## Lipid profile of mouse dorsal root ganglia across high-fat diet, streptozotocin and diet-reversal groups

Male C57BL/6 mice ate either a 10% fat control diet or a 60% fat diet from 5 weeks of age, a model of obesity and prediabetic peripheral neuropathy. Some high-fat mice received streptozotocin at 12 weeks. Streptozotocin kills pancreatic beta cells, so these mice develop insulin-deficient hyperglycemia on top of obesity. Some high-fat groups were switched back to the low-fat diet at 16 weeks, and dorsal root ganglia, which hold the cell bodies of sensory neurons, were collected at 16 or 24 weeks and analysed by positive-mode reversed-phase LC-MS.

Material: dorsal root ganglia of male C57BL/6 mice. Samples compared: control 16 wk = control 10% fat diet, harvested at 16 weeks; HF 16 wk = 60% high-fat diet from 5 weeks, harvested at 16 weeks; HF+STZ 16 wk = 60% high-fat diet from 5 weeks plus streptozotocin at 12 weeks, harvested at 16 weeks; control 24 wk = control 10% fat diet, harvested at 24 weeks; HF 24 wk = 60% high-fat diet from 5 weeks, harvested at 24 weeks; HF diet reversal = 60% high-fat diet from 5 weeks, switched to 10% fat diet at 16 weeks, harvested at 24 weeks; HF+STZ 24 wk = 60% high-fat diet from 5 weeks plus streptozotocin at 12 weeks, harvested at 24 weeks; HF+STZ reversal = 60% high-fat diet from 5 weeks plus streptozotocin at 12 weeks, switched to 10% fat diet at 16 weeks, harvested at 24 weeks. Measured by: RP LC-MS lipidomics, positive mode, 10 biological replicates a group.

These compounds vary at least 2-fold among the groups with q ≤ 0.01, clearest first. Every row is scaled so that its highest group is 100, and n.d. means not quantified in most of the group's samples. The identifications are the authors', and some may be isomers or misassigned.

Name,control 16 wk,HF 16 wk,HF+STZ 16 wk,control 24 wk,HF 24 wk,HF diet reversal,HF+STZ 24 wk,HF+STZ reversal
TG 54:6,9,83,84,13,97,22,100,17
TG 54:5,8,73,81,11,100,28,94,18
TG 53:4,10,76,78,13,100,26,93,21
TG 54:4,12,64,74,17,100,35,97,26
TG 56:6,13,57,65,14,81,23,100,20
TG 53:2,11,75,66,14,100,26,69,24
TG 58:10,13,48,48,14,100,17,76,15
TG 56:8,12,80,68,14,100,23,86,18
TG 56:5,15,83,78,16,97,32,100,24
DG 35:3,6,40,27,10,100,10,48,10
TG 54:2,14,78,76,18,100,31,99,23
TG 58:9,12,98,62,19,100,23,74,18
TG 56:7,16,73,69,16,100,30,87,22
TG 53:5,13,48,89,16,91,26,100,17
TG 58:6,20,60,73,18,81,33,100,23
TG 54:7,12,100,58,17,88,18,66,18
TG 58:8,18,60,74,15,92,33,100,22
TG 52:6,15,100,72,23,91,20,81,20
TG 52:5,16,100,79,18,98,24,86,20
DG 36:3,27,57,83,22,100,41,96,42
TG 56:9,13,97,55,18,100,25,80,18
TG 56:4,19,81,78,20,95,37,100,30
TG 51:1,18,90,71,30,100,28,82,32
TG 54:3,19,78,77,23,95,43,100,31
TG 52:7,11,80,69,20,100,26,99,21
TG 52:4,21,78,80,25,100,34,92,32
TG 51:5,16,80,93,31,83,15,100,25
TG 58:11,12,49,54,10,100,19,81,11
TG 54:1,16,90,64,20,100,22,76,25
PC 37:4 or PE 40:4,18,56,48,28,100,30,57,24
TG 51:4,18,90,81,24,100,29,78,24
TG 64:15,<1,3,90,73,100,87,7,81
TG 50:5,15,100,71,30,90,20,73,22
TG 52:3,21,64,75,32,100,36,86,32
TG 56:3,20,72,83,23,94,38,100,31
TG 53:3,15,82,62,23,100,30,72,28
TG 62:14,9,50,30,10,100,10,31,7
TG 54:8,30,100,61,27,98,20,86,29
TG 51:3,22,76,87,24,100,32,96,31
TG 52:0,17,47,77,22,72,19,100,22
TG 52:1,27,86,81,31,100,35,88,34
TG 53:0,31,94,76,19,100,28,93,34
TG 56:2,17,59,71,28,84,29,100,32
TG 58:7,21,95,72,29,100,28,72,30
TG 55:2,19,69,82,24,88,31,100,31
TG 51:2,25,82,73,33,100,40,86,37
LPC 26:0,39,36,54,60,75,73,100,79
DG 36:4,21,45,47,27,100,32,55,30
SM 41:2,27,49,60,44,100,39,72,38
LPE 20:3,25,35,66,36,100,37,86,37
TG 55:6,14,100,63,36,90,33,63,33
DG 38:6,27,41,61,28,100,34,46,30
TG 58:4,23,64,76,29,100,39,98,34
TG 55:3,14,52,82,15,82,26,100,23
LPE 24:4,40,30,53,43,60,65,100,69
LPC 24:0,42,32,59,59,70,64,100,72
TG 60:11,42,73,88,31,100,39,81,21
TG 53:1,16,62,63,21,100,17,92,23
SM 39:0,22,51,65,31,100,42,71,41
TG 60:14,13,23,25,13,100,20,55,9
PE 40:1,49,30,70,58,68,67,100,74
TG 50:4,24,100,80,41,100,27,82,35
SM 43:1,39,21,66,57,64,62,100,65
TG 58:5,28,80,68,29,100,33,74,29
DG 43:1,26,37,61,37,85,61,100,49
LPC 18:3,19,42,36,24,100,27,34,25
DG 36:5,33,93,82,36,100,33,77,39
SM 33:2,19,38,68,46,86,68,100,64
SM 43:0,28,18,52,52,48,58,100,60
TG 56:10,16,62,65,38,100,25,67,25
LPC 20:0,41,27,61,56,56,55,100,60
DG 40:1,51,25,66,62,51,78,100,69
LPE 22:1,48,19,70,68,54,56,100,73
SM 42:0,40,17,68,55,56,61,100,64
TG 49:3,25,88,100,40,89,32,93,42
SM 31:1,21,34,60,33,100,40,90,39
LPC 22:0,43,23,62,56,59,55,100,65
PC 43:1,46,30,57,64,59,58,100,62
TG 57:7,25,45,63,31,64,33,100,30
CE 22:5,93,20,67,100,50,80,68,83
LPC 22:6,46,28,73,44,60,83,100,70
DG 33:1,17,49,72,24,88,40,100,33
PC 42:7,24,57,51,39,100,47,56,36
DG 42:2,55,27,77,62,60,68,100,79
LPC 16:1,68,30,78,74,64,77,100,86
TG 48:0,25,84,66,41,100,26,88,37
SM with a 21:0 acyl chain,44,24,76,60,61,76,100,72
LPC 26:1,48,23,60,61,56,54,100,63
SM 44:0,47,24,74,60,64,84,100,91
LPC P-18:0,60,36,91,60,75,73,100,89
SM 44:2,60,30,82,64,64,66,100,70
TG 50:3,31,82,78,49,100,32,83,43
SM 39:1,42,28,68,53,63,54,100,57
SM 34:2,47,30,69,61,70,64,100,63
PC 40:7,34,29,62,49,56,59,100,64
TG 50:1,40,94,84,53,100,45,82,47
TG 58:3,27,42,55,27,71,28,100,35
DG 35:2,37,68,94,28,99,63,100,68
DG 38:0,35,20,51,44,42,59,100,54
TG 56:1,30,37,57,37,67,28,100,32
LPC 26:2,42,23,65,46,63,45,100,54
PC 40:9,73,72,100,18,37,81,88,45
TG 53:6,31,95,100,48,93,61,95,65
DG 32:1,31,56,54,42,100,34,48,37
PE 21:1,40,64,70,51,100,50,64,38
TG 50:2,45,99,85,59,100,45,81,48
TG 57:3,19,92,69,45,100,50,87,53
TG 50:0,47,100,77,46,87,44,93,50
PC 42:9,20,69,49,22,100,36,38,22
DG 44:1,75,39,78,94,57,100,79,100
LPE 20:1,52,33,84,66,63,58,100,73
DG 30:1,100,49,61,78,49,67,40,93
TG 60:10,44,63,81,47,100,49,80,36
TG 60:12,61,53,96,23,100,45,88,41
TG 46:3,26,56,77,55,100,42,93,27
LPC 22:1,63,47,66,100,72,97,89,86
TG 44:2,40,69,74,61,100,29,56,39
DG 40:8,54,82,45,37,100,37,82,44
TG 60:8,45,94,68,61,100,45,76,41
TG 49:2,41,61,70,70,100,41,88,56
DG 34:4,62,76,92,43,100,37,99,68
TG 58:2,50,96,90,65,100,41,96,48
TG 48:3,48,100,74,77,97,34,71,51
CE 22:4,58,46,84,96,100,89,92,92

Triacylglycerols dominate the rows that vary. They are low in the control ganglia, high in both high-fat groups and highest at 24 weeks, and they drop back toward control levels in mice switched to the low-fat diet. Dissected ganglia can carry some surrounding fat, so part of this triacylglycerol signal may come from adjacent adipose tissue rather than from neurons or glia.